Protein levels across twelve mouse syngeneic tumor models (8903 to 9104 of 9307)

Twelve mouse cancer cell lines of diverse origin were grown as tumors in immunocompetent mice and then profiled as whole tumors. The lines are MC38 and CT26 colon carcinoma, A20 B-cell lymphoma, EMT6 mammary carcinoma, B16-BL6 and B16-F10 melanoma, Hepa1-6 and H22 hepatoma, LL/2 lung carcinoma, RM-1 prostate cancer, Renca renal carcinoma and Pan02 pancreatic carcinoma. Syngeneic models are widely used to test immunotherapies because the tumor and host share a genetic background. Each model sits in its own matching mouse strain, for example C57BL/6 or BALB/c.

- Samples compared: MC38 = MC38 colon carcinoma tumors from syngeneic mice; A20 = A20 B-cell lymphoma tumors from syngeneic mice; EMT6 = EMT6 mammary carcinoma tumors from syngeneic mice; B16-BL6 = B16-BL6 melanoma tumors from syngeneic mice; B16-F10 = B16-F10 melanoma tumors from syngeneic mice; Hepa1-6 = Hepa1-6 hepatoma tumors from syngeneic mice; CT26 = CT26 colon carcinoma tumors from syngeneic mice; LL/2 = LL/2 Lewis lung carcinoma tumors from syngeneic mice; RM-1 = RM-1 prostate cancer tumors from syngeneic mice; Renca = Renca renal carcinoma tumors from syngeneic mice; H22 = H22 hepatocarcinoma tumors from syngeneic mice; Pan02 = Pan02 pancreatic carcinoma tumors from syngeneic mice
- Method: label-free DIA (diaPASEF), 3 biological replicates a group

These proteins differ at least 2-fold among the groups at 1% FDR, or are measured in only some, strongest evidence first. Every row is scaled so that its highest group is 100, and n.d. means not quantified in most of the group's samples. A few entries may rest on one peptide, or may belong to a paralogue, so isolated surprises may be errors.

symbol	protein id	protein name	MC38	A20	EMT6	B16-BL6	B16-F10	Hepa1-6	CT26	LL/2	RM-1	Renca	H22	Pan02
Fbxl7	Q5BJ29	F-box/LRR-repeat protein 7	24	n.d.	n.d.	100	73	n.d.	n.d.	n.d.	n.d.	n.d.	n.d.	n.d.
Mterf2	Q8BKY8	Transcription termination factor 2, mitochondrial	44	100	48	85	77	40	74	70	75	86	61	49
Zdhhc4	Q9D6H5	Palmitoyltransferase ZDHHC4	43	33	95	58	86	52	100	29	43	62	73	77
Cblc	Q80XL1	E3 ubiquitin-protein ligase CBL-C	n.d.	n.d.	n.d.	n.d.	100	25	n.d.	n.d.	n.d.	n.d.	n.d.	n.d.
Slc40a1	Q9JHI9	Ferroportin	38	36	90	62	100	64	37	90	31	38	26	37
Gas1	Q01721	Growth arrest-specific protein 1	21	n.d.	59	n.d.	n.d.	n.d.	n.d.	n.d.	27	n.d.	24	100
Cdc37	Q61081	Hsp90 co-chaperone Cdc37	61	57	82	64	57	64	65	75	68	48	100	72
Rpl21	O09167	Large ribosomal subunit protein eL21	99	80	78	58	57	56	65	59	100	68	47	64
Ssr3	Q9DCF9	Translocon-associated protein subunit gamma	66	45	63	100	95	56	46	58	60	29	55	69
Adam3	F8VQ03	A disintegrin and metallopeptidase domain 3	n.d.	30	n.d.	n.d.	n.d.	n.d.	66	n.d.	n.d.	61	100	n.d.
Slc2a5	Q9WV38	Solute carrier family 2, facilitated glucose transporter member 5	n.d.	n.d.	n.d.	34	100	n.d.	n.d.	n.d.	75	n.d.	n.d.	n.d.
Cdk10	Q3UMM4	Cyclin-dependent kinase 10	66	80	52	61	84	100	62	73	57	57	48	47
Gnb2	P62880	Guanine nucleotide-binding protein G(I)/G(S)/G(T) subunit beta-2	65	68	100	63	69	59	71	58	57	50	64	75
Sys1	Q78S06	Protein SYS1 homolog	47	87	86	79	100	37	43	67	61	91	71	61
P4ha3	Q6W3F0	Prolyl 4-hydroxylase subunit alpha-3	44	35	88	49	30	35	30	n.d.	71	36	76	100
Slc5a7	Q8BGY9	High affinity choline transporter 1	62	n.d.	71	64	58	100	92	48	58	24	22	91
Sesn3	Q9CYP7	Sestrin-3	48	97	96	69	63	65	45	44	63	85	66	100
Svbp	Q99LQ4	Small vasohibin-binding protein	45	54	92	93	52	100	50	53	100	46	100	88
Mmp25	Q3U435	Matrix metalloproteinase-25	27	n.d.	100	28	n.d.	36	38	29	n.d.	59	69	33
Stc1	O55183	Stanniocalcin-1	n.d.	n.d.	63	n.d.	72	n.d.	n.d.	n.d.	100	n.d.	38	n.d.
Mysm1	Q69Z66	Deubiquitinase MYSM1	81	100	66	55	62	46	55	73	76	52	61	56
Dr1	Q91WV0	Protein Dr1	82	100	68	78	39	74	44	57	74	70	92	61
Ints15	Q8BGA7	Integrator complex subunit 15	45	100	63	67	74	67	64	65	76	69	47	55
Ing4	Q8C0D7	Inhibitor of growth protein 4	53	100	44	87	59	59	49	53	70	51	59	52
Rad51b	O35719	DNA repair protein RAD51 homolog 2	84	100	53	73	66	n.d.	56	49	41	68	67	51
Sema3f	O88632	Semaphorin-3F	40	68	100	43	n.d.	75	42	83	64	77	31	95
Dpep1	P31428	Dipeptidase 1	52	28	68	23	68	53	24	37	25	56	49	100
Med8	Q9D7W5	Mediator of RNA polymerase II transcription subunit 8	69	100	56	57	49	67	76	64	64	57	62	57
Frmd4b	Q920B0	FERM domain-containing protein 4B	47	37	64	33	31	100	62	54	59	61	49	56
Slco1a5	Q91YY5	Solute carrier organic anion transporter family member 1A5	22	n.d.	n.d.	n.d.	n.d.	n.d.	28	22	100	n.d.	n.d.	n.d.
Atxn1	P54254	Ataxin-1	40	35	100	53	51	65	81	45	64	67	57	85
Afmid	Q8K4H1	Kynurenine formamidase	n.d.	57	n.d.	41	40	59	n.d.	31	84	100	38	49
Tent5a	D3Z5S8	Terminal nucleotidyltransferase 5A	52	28	79	n.d.	31	100	n.d.	56	70	40	74	71
Borcs8	Q9D6Y4	BLOC-1-related complex subunit 8	79	43	75	100	95	90	87	56	51	82	62	92
Srp14	P16254	Signal recognition particle 14 kDa protein	62	100	57	56	50	58	57	86	77	67	69	63
Gpank1	Q61858	G patch domain and ankyrin repeat-containing protein 1	52	100	33	62	60	23	33	44	35	37	51	28
H2bc7	P10853	Histone H2B type 1-F/J/L	55	52	65	53	62	51	61	38	45	44	100	48
Sall1	Q9ER74	Sal-like protein 1	n.d.	n.d.	n.d.	n.d.	n.d.	100	n.d.	n.d.	36	58	n.d.	n.d.
Bag4	Q8CI61	BAG family molecular chaperone regulator 4	52	100	47	70	67	50	59	62	61	57	63	42
Dmrta2	A2A9A2	Doublesex- and mab-3-related transcription factor A2	35	100	87	86	85	n.d.	n.d.	n.d.	n.d.	n.d.	n.d.	n.d.
N4bp2l2	Q8JZS6	NEDD4-binding protein 2-like 2	43	54	32	36	69	100	75	41	63	48	64	51
Fbxl22	Q8C7B6	F-box and leucine-rich protein 22	72	73	85	67	50	79	65	64	67	54	100	67
Foxm1	O08696	Forkhead box protein M1	n.d.	61	n.d.	77	100	29	73	62	47	34	26	n.d.
Gpr149	Q3UVY1	Probable G-protein coupled receptor 149	n.d.	n.d.	n.d.	n.d.	n.d.	n.d.	n.d.	100	29	n.d.	n.d.	n.d.
Zfp646	Q6NV66	Zinc finger protein 646	49	100	53	64	96	97	79	48	91	56	84	66
Synm	Q70IV5	Synemin	25	34	46	33	36	36	33	46	33	45	51	100
Pgm5	Q8BZF8	Phosphoglucomutase-like protein 5	n.d.	34	45	n.d.	41	27	26	39	51	46	36	100
Epha4	Q03137	Ephrin type-A receptor 4	n.d.	n.d.	n.d.	33	n.d.	37	35	n.d.	25	n.d.	n.d.	100
Cdh6	P97326	Cadherin-6	78	n.d.	n.d.	n.d.	n.d.	68	n.d.	31	n.d.	n.d.	78	100
Ostc	Q78XF5	Oligosaccharyltransferase complex subunit OSTC	77	58	84	100	77	47	55	54	51	77	45	67
Bcl2l14	Q9CPT0	Apoptosis facilitator Bcl-2-like protein 14	53	92	n.d.	n.d.	n.d.	100	n.d.	33	n.d.	n.d.	n.d.	n.d.
Nek8	Q91ZR4	Serine/threonine-protein kinase Nek8	54	34	30	40	55	59	73	36	60	45	37	100
Tnfrsf1b	P25119	Tumor necrosis factor receptor superfamily member 1B	68	31	82	69	n.d.	37	69	100	50	34	41	95
Slc28a3	Q9ERH8	Solute carrier family 28 member 3	n.d.	n.d.	n.d.	n.d.	n.d.	100	n.d.	30	n.d.	n.d.	n.d.	n.d.
Mapkbp1	Q6NS57	Mitogen-activated protein kinase-binding protein 1	85	53	83	46	44	36	71	72	100	45	66	68
Ncl	P09405	Nucleolin	77	100	60	57	59	70	75	94	72	49	57	49
Sv2a	Q9JIS5	Synaptic vesicle glycoprotein 2A	n.d.	22	n.d.	n.d.	100	n.d.	n.d.	n.d.	n.d.	n.d.	n.d.	n.d.
Cnot4	Q8BT14	CCR4-NOT transcription complex subunit 4	56	58	48	100	59	66	58	59	60	59	92	52
Nrg1	Q6DR98	Pro-neuregulin-1, membrane-bound isoform	n.d.	n.d.	n.d.	100	n.d.	36	71	n.d.	n.d.	36	n.d.	42
Vipr2	P41588	Vasoactive intestinal polypeptide receptor 2	29	n.d.	n.d.	100	n.d.	n.d.	n.d.	n.d.	n.d.	n.d.	n.d.	n.d.
Cdc6	O89033	Cell division control protein 6 homolog	72	54	n.d.	36	40	n.d.	n.d.	49	25	n.d.	100	n.d.
Crispld2	Q8BZQ2	Cysteine-rich secretory protein LCCL domain-containing 2	30	34	94	56	n.d.	28	38	28	28	75	100	48
Tnni1	Q9WUZ5	Troponin I, slow skeletal muscle	36	n.d.	100	n.d.	n.d.	14	26	11	20	n.d.	n.d.	13
Catsperg2	C6KI89	Cation channel sperm-associated auxiliary subunit gamma 2	n.d.	29	100	n.d.	35	48	n.d.	n.d.	50	47	n.d.	69
Prkch	P23298	Protein kinase C eta type	60	76	69	49	56	64	50	74	40	45	50	100
Rnf216	P58283	E3 ubiquitin-protein ligase RNF216	49	68	71	50	47	100	67	86	60	65	85	72
Dennd1b	Q3U1T9	DENN domain-containing protein 1B	52	90	70	63	49	100	73	72	55	93	79	94
Cdx2	P43241	Homeobox protein CDX-2	n.d.	n.d.	n.d.	n.d.	n.d.	n.d.	n.d.	n.d.	n.d.	n.d.	100	30
Mmel1	Q9JLI3	Membrane metallo-endopeptidase-like 1	48	43	31	88	100	n.d.	43	n.d.	n.d.	33	n.d.	n.d.
Cstpp1	Q8BHR8	Centriolar satellite-associated tubulin polyglutamylase complex regulator 1	45	n.d.	44	80	100	n.d.	30	42	47	n.d.	n.d.	53
Lix1l	Q8BQ89	LIX1-like protein	53	35	74	48	45	63	73	57	90	52	45	100
Cacng6	Q8VHW3	Voltage-dependent calcium channel gamma-6 subunit	n.d.	100	n.d.	n.d.	n.d.	n.d.	n.d.	n.d.	n.d.	n.d.	n.d.	37
Tubb4a	Q9D6F9	Tubulin beta-4A chain	88	66	73	48	43	78	66	64	65	95	85	100
Cntrl	A2AL36	Centriolin	60	100	43	50	51	51	49	53	53	59	73	40
Atg4c	Q811C2	Cysteine protease ATG4C	77	32	89	90	85	82	47	53	39	100	28	94
Gmeb1	Q9JL60	Glucocorticoid modulatory element-binding protein 1	73	100	77	49	52	69	96	94	83	54	88	75
Mier2	Q3U3N0	Mesoderm induction early response protein 2	58	47	93	41	37	75	53	40	57	45	100	33
Tbc1d7	Q9D0K0	TBC1 domain family member 7	60	100	73	87	96	44	79	48	43	n.d.	59	65
Zfp30	Q60585	Zinc finger protein 30	86	93	n.d.	25	66	85	71	57	63	n.d.	n.d.	100
Brms1	Q99N20	Breast cancer metastasis-suppressor 1 homolog	73	100	68	40	54	72	67	32	54	55	80	42
Garnl3	Q3V0G7	GTPase-activating Rap/Ran-GAP domain-like protein 3	66	48	34	100	95	48	55	58	39	53	42	47
Fkbpl	O35450	FK506-binding protein-like	70	34	59	62	57	77	35	67	81	100	98	75
Dapk1	Q80YE7	Death-associated protein kinase 1	66	25	45	32	38	79	39	47	n.d.	70	45	100
Lgr5	Q9Z1P4	Leucine-rich repeat-containing G-protein coupled receptor 5	n.d.	n.d.	n.d.	n.d.	n.d.	42	n.d.	n.d.	n.d.	n.d.	n.d.	100
Znf608	Q56A10	Zinc finger protein 608	38	31	65	100	77	47	54	40	42	35	72	42
Mphosph6	Q9D1Q1	M-phase phosphoprotein 6	75	87	73	59	54	58	84	83	100	64	77	49
Tspan33	Q8R3S2	Tetraspanin-33	n.d.	59	30	48	100	n.d.	36	26	n.d.	28	n.d.	n.d.
Cabs1	Q8C633	Calcium-binding and spermatid-specific protein 1	44	75	44	72	100	52	60	75	94	66	59	60
Plekhg2	Q6KAU7	Pleckstrin homology domain-containing family G member 2	54	45	98	41	57	100	48	34	79	46	35	59
Ipcef1	Q5DU31	Interactor protein for cytohesin exchange factors 1	n.d.	n.d.	100	n.d.	n.d.	59	27	36	n.d.	n.d.	60	58
Arhgef25	Q9CWR0	Rho guanine nucleotide exchange factor 25	51	46	67	90	75	56	47	32	46	44	78	100
Cct6b	Q61390	T-complex protein 1 subunit zeta-2	39	100	68	30	66	32	30	33	34	28	73	33
Znhit1	Q8R331	Zinc finger HIT domain-containing protein 1	47	100	51	61	40	25	70	34	36	53	57	75
Atxn7l3	A2AWT3	Ataxin-7-like protein 3	73	59	57	39	37	70	65	47	74	48	100	76
Q8WUR0	Q8WUR0	Protein C19orf12 homolog	75	42	90	87	52	84	100	50	47	90	86	84
Amigo2	Q80ZD9	Amphoterin-induced protein 2	33	n.d.	n.d.	n.d.	n.d.	n.d.	100	n.d.	n.d.	n.d.	n.d.	n.d.
Ablim3	Q69ZX8	Actin-binding LIM protein 3	43	45	52	59	68	100	58	45	38	61	58	50
Tyrobp	O54885	TYRO protein tyrosine kinase-binding protein	96	37	42	40	n.d.	n.d.	69	100	39	52	23	80
Pecam1	Q08481	Platelet endothelial cell adhesion molecule	52	54	85	48	72	74	83	100	63	45	56	66
Eif4h	Q9WUK2	Eukaryotic translation initiation factor 4H	46	48	55	57	48	88	53	51	100	61	77	48
Zbtb9	Q8CDC7	Zinc finger and BTB domain-containing protein 9	36	63	31	51	100	77	46	32	76	51	58	39
Sema6b	O54951	Semaphorin-6B	51	n.d.	46	26	28	43	66	100	61	47	70	n.d.
Pram1	Q6BCL1	PML-RARA-regulated adapter molecule 1	n.d.	71	94	n.d.	n.d.	29	26	24	25	55	100	47
Rps9	Q6ZWN5	Small ribosomal subunit protein uS4	97	70	89	71	63	74	82	77	100	64	48	87
C1qtnf1	Q9QXP7	Complement C1q tumor necrosis factor-related protein 1	45	40	82	47	42	38	42	54	91	50	36	100
Tbc1d14	Q8CGA2	TBC1 domain family member 14	64	79	56	55	37	67	63	75	27	59	100	73
Kiaa1328	Q6NZK5	Protein hinderin	83	55	88	85	88	67	100	98	97	24	n.d.	65
Ing3	Q8VEK6	Inhibitor of growth protein 3	53	97	54	80	87	62	81	61	100	59	59	50
Paip2	Q9D6V8	Polyadenylate-binding protein-interacting protein 2	n.d.	n.d.	53	n.d.	n.d.	n.d.	58	36	100	42	n.d.	n.d.
Osbpl6	Q8BXR9	Oxysterol-binding protein-related protein 6	52	41	38	71	89	46	94	32	34	100	70	47
Gata2	O09100	Endothelial transcription factor GATA-2	n.d.	n.d.	30	n.d.	n.d.	n.d.	85	n.d.	100	n.d.	n.d.	n.d.
Slc22a23	Q3UHH2	Solute carrier family 22 member 23	n.d.	n.d.	73	n.d.	28	57	66	74	31	100	n.d.	31
PcgF3	Q8BTQ0	Polycomb group RING finger protein 3	n.d.	79	n.d.	59	76	77	n.d.	25	100	n.d.	n.d.	47
Lin9	Q8C735	Protein lin-9 homolog	86	100	54	53	49	64	100	75	54	48	72	55
Mast2	Q60592	Microtubule-associated serine/threonine-protein kinase 2	56	58	100	50	63	73	51	64	54	50	50	75
Csf2rb	P26955	Cytokine receptor common subunit beta	n.d.	48	100	n.d.	n.d.	43	60	80	n.d.	95	89	65
Fhl5	Q9WTX7	Four and a half LIM domains protein 5	45	58	88	n.d.	n.d.	100	45	50	29	74	52	60
Amz2	Q400C8	Archaemetzincin-2	98	100	68	53	49	81	68	72	61	70	63	82
Calm1/Calm2/Calm3	P0DP26	Calmodulin-1	84	57	81	71	49	87	90	66	86	88	100	85
Kat5	Q8CHK4	Histone acetyltransferase KAT5	51	100	55	52	70	65	62	69	88	52	49	59
Gabarap	Q9DCD6	Gamma-aminobutyric acid receptor-associated protein	63	44	50	61	35	67	46	50	36	100	56	70
Rusc2	Q80U22	AP-4 complex accessory subunit RUSC2	67	n.d.	59	91	100	36	53	43	61	53	72	49
Pcolce2	Q8R4W6	Procollagen C-endopeptidase enhancer 2	n.d.	n.d.	n.d.	n.d.	n.d.	100	n.d.	71	82	n.d.	75	27
Slc25a17	O70579	Peroxisomal membrane protein PMP34	60	67	82	64	100	43	94	81	69	83	68	60
Cramp1	Q6PG95	Protein cramped-like	48	100	52	58	56	60	57	67	59	54	53	54
Glyctk	Q8QZY2	Glycerate kinase	n.d.	100	n.d.	n.d.	n.d.	26	44	26	32	n.d.	45	47
Rps17	P63276	Small ribosomal subunit protein eS17	77	62	85	45	44	68	74	61	100	51	62	65
Zdhhc15	Q8BGJ0	Palmitoyltransferase ZDHHC15	n.d.	n.d.	n.d.	100	91	n.d.	25	n.d.	33	n.d.	n.d.	n.d.
Q9CWB7	Q9CWB7	Glutaredoxin-like protein C5orf63 homolog	41	100	n.d.	69	81	30	90	58	41	93	85	n.d.
Tex19.1	Q99MV2	Testis-expressed protein 19.1	31	n.d.	n.d.	n.d.	n.d.	n.d.	n.d.	n.d.	n.d.	n.d.	100	n.d.
Rtn1	Q8K0T0	Reticulon-1	54	66	54	n.d.	n.d.	36	37	70	49	46	31	100
P18527	P18527	Ig heavy chain V region 914	n.d.	n.d.	100	n.d.	n.d.	n.d.	11	n.d.	n.d.	17	7	n.d.
Nhej1	Q3KNJ2	Non-homologous end-joining factor 1	84	71	54	68	58	62	39	100	69	59	77	70
Rexo1	Q7TT28	RNA exonuclease 1 homolog	47	100	35	49	56	84	47	49	56	64	55	30
Sspn	Q62147	Sarcospan	21	n.d.	n.d.	100	57	24	n.d.	74	n.d.	36	n.d.	40
Angel1	Q8VCU0	Protein angel homolog 1	54	42	46	33	46	38	28	39	n.d.	26	100	50
Elk4	P41158	ETS domain-containing protein Elk-4	45	100	58	26	27	68	49	62	33	n.d.	60	50
Med28	Q920D3	Mediator of RNA polymerase II transcription subunit 28	49	62	46	45	46	55	66	48	64	68	100	53
Mrpl54	Q9CPW3	Large ribosomal subunit protein mL54	100	100	31	78	62	57	58	76	65	78	52	41
Nacad	Q5SWP3	NAC-alpha domain-containing protein 1	n.d.	n.d.	27	n.d.	n.d.	n.d.	n.d.	26	30	n.d.	100	n.d.
Rpl11	Q9CXW4	Large ribosomal subunit protein uL5	74	62	69	48	51	70	69	73	100	57	61	64
Rnf166	Q3U9F6	E3 ubiquitin-protein ligase RNF166	65	51	79	73	65	56	73	41	64	68	100	69
Spata2	Q8K004	Spermatogenesis-associated protein 2	47	47	46	38	41	44	36	71	42	100	42	48
Brca2	P97929	Breast cancer type 2 susceptibility protein homolog	61	45	100	75	53	28	59	47	40	37	48	35
Tnk2	O54967	Activated CDC42 kinase 1	78	55	63	59	66	48	62	51	69	100	65	78
Fbxl6	Q9QXW0	F-box/LRR-repeat protein 6	48	100	41	69	87	48	54	67	72	42	64	66
Frzb	P97401	Secreted frizzled-related protein 3	n.d.	n.d.	n.d.	69	26	n.d.	n.d.	n.d.	100	n.d.	n.d.	n.d.
Ddc	O88533	Aromatic-L-amino-acid decarboxylase	n.d.	n.d.	n.d.	n.d.	n.d.	100	n.d.	n.d.	n.d.	n.d.	n.d.	32
Alas1	Q8VC19	5-aminolevulinate synthase, non-specific, mitochondrial	70	87	61	76	87	44	57	64	66	55	100	57
Sar1a	P36536	Small COPII coat GTPase SAR1A	53	51	100	57	46	52	59	56	57	72	52	58
Rsrp1	Q3UC65	Arginine/serine-rich protein 1	61	94	29	79	100	n.d.	52	78	93	28	n.d.	42
Hps4	Q99KG7	BLOC-3 complex member HPS4	49	100	70	71	62	45	62	49	47	73	56	77
Nin	Q61043	Ninein	58	63	56	40	57	39	47	100	52	46	44	67
Zc3h3	Q8CHP0	Zinc finger CCCH domain-containing protein 3	38	88	52	72	99	58	60	48	77	84	100	60
Poll	Q9QXE2	DNA polymerase lambda	33	53	42	66	49	67	38	29	28	30	n.d.	100
Trim11	Q99PQ2	E3 ubiquitin-protein ligase TRIM11	45	86	87	77	69	87	66	63	100	80	61	79
Slain2	Q8CI08	SLAIN motif-containing protein 2	53	47	77	67	51	95	59	60	94	100	67	64
Il1rl2	Q9ERS7	Interleukin-1 receptor-like 2	n.d.	n.d.	65	n.d.	n.d.	55	100	43	41	31	29	44
Ttll4	Q80UG8	Tubulin monoglutamylase TTLL4	100	64	44	33	52	43	29	82	33	29	50	36
Cradd	O88843	Death domain-containing protein CRADD	67	64	46	69	39	58	100	61	61	66	52	82
Qpctl	Q8BH73	Glutaminyl-peptide cyclotransferase-like protein	100	49	71	67	98	51	75	91	87	84	91	86
Ndufab1	Q9CR21	Acyl carrier protein, mitochondrial	62	78	42	79	100	47	59	45	63	89	68	45
Sh2b3	O09039	SH2B adapter protein 3	60	64	35	61	63	54	71	43	100	59	49	42
Znf385a	Q8VD12	Zinc finger protein 385A	49	47	100	97	60	67	66	81	94	79	49	85
Dda1	Q9D9Z5	DET1- and DDB1-associated protein 1	64	82	66	52	59	72	58	81	100	50	76	68
Il36g	Q8R460	Interleukin-36 gamma	n.d.	n.d.	100	n.d.	n.d.	38	37	33	n.d.	29	99	55
Rpl35a	O55142	Large ribosomal subunit protein eL33	86	69	100	64	64	62	75	66	73	67	48	69
Gemin7	Q9CWY4	Gem-associated protein 7	71	96	44	59	48	100	74	79	69	35	57	46
Gli3	Q61602	Transcriptional activator GLI3	43	n.d.	47	55	96	53	55	70	91	86	100	35
Thsd4	Q3UTY6	Thrombospondin type-1 domain-containing protein 4	42	47	56	56	57	100	53	74	55	68	72	41
Pkn3	Q8K045	Serine/threonine-protein kinase N3	84	49	59	54	58	100	100	60	50	58	96	68
Il1b	P10749	Interleukin-1 beta	n.d.	n.d.	100	n.d.	n.d.	n.d.	50	34	n.d.	75	86	26
Pnpla2	Q8BJ56	Patatin-like phospholipase domain-containing protein 2	55	73	46	64	59	100	52	54	53	76	79	74
Tbx15	O70306	T-box transcription factor TBX15	44	n.d.	52	41	39	34	45	100	51	n.d.	45	43
Lyz1	P17897	Lysozyme C-1	33	52	100	32	n.d.	30	58	41	n.d.	30	52	51
Immp1l	Q9CQU8	Mitochondrial inner membrane protease subunit 1	26	30	49	39	100	50	54	53	57	n.d.	39	51
Szrd1	Q6NXN1	SUZ RNA-binding domain-containing	47	41	49	100	84	53	35	38	38	35	69	29
Prr12	E9PYL2	Proline-rich protein 12	52	67	43	51	67	70	65	54	100	42	71	43
Banp	Q8VBU8	Protein BANP	73	100	54	52	49	70	57	62	53	47	56	49
Klhl24	Q8BRG6	Kelch-like protein 24	95	100	40	98	94	45	59	45	66	36	30	76
Cx3cr1	Q9Z0D9	CX3C chemokine receptor 1	77	n.d.	32	n.d.	n.d.	n.d.	67	49	n.d.	62	n.d.	100
Kif18b	Q6PFD6	Kinesin-like protein KIF18B	79	n.d.	61	75	88	72	88	66	76	57	100	38
Paip2b	Q91W45	Polyadenylate-binding protein-interacting protein 2B	69	43	42	100	100	45	67	95	60	55	57	54
Abhd17c	Q8VCV1	Alpha/beta hydrolase domain-containing protein 17C	77	41	33	86	70	95	83	93	100	84	n.d.	57
Prelid3b	Q9CYY7	PRELI domain containing protein 3B	81	61	53	99	100	37	57	61	69	58	50	39
Alkbh7	Q9D6Z0	Alpha-ketoglutarate-dependent dioxygenase alkB homolog 7, mitochondrial	86	88	48	68	100	63	95	67	65	83	64	63
Ing1	Q9QXV3	Inhibitor of growth protein 1	80	95	83	79	78	100	94	83	72	46	73	63
Adcy6	Q01341	Adenylate cyclase type 6	44	44	70	56	66	100	65	49	62	69	41	96
Sdhaf3	Q8BQU3	Succinate dehydrogenase assembly factor 3, mitochondrial	74	68	72	100	77	n.d.	58	44	34	53	73	55
Phxr5	P08399	Putative per-hexamer repeat protein 5	54	60	100	66	49	69	76	60	57	53	96	89
Pdgfc	Q8CI19	Platelet-derived growth factor C	n.d.	n.d.	76	n.d.	n.d.	64	n.d.	31	n.d.	100	n.d.	95
Tstd2	Q3U269	Thiosulfate sulfurtransferase/rhodanese-like domain-containing protein 2	81	63	53	68	100	68	50	48	72	64	62	71
Elavl4	Q61701	ELAV-like protein 4	100	n.d.	n.d.	n.d.	n.d.	n.d.	n.d.	n.d.	40	n.d.	n.d.	n.d.
E4f1	Q8CCE9	Transcription factor E4F1	59	100	45	32	41	36	62	63	53	34	62	43
Gng5	Q80SZ7	Guanine nucleotide-binding protein G(I)/G(S)/G(O) subunit gamma-5	67	76	71	62	91	57	93	77	88	62	49	100
Tmem184c	Q3TPR7	Transmembrane protein 184C	53	47	54	100	89	32	79	49	63	76	42	44
Fgf1	P61148	Fibroblast growth factor 1	n.d.	n.d.	n.d.	76	35	100	n.d.	n.d.	47	n.d.	n.d.	n.d.
Rpl23a	P62751	Large ribosomal subunit protein uL23	81	64	79	54	46	74	79	71	100	76	72	75
Rps15a	P62245	Small ribosomal subunit protein uS8	87	68	69	51	54	69	70	74	100	52	50	57
Bbln	P58686	Bublin coiled-coil protein	52	43	53	67	35	34	58	47	49	80	54	100
Fem1c	Q8CEF1	Protein fem-1 homolog C	67	31	70	85	82	90	52	73	79	99	100	81
Fadd	Q61160	FAS-associated death domain protein	52	72	46	70	51	100	44	44	47	67	68	72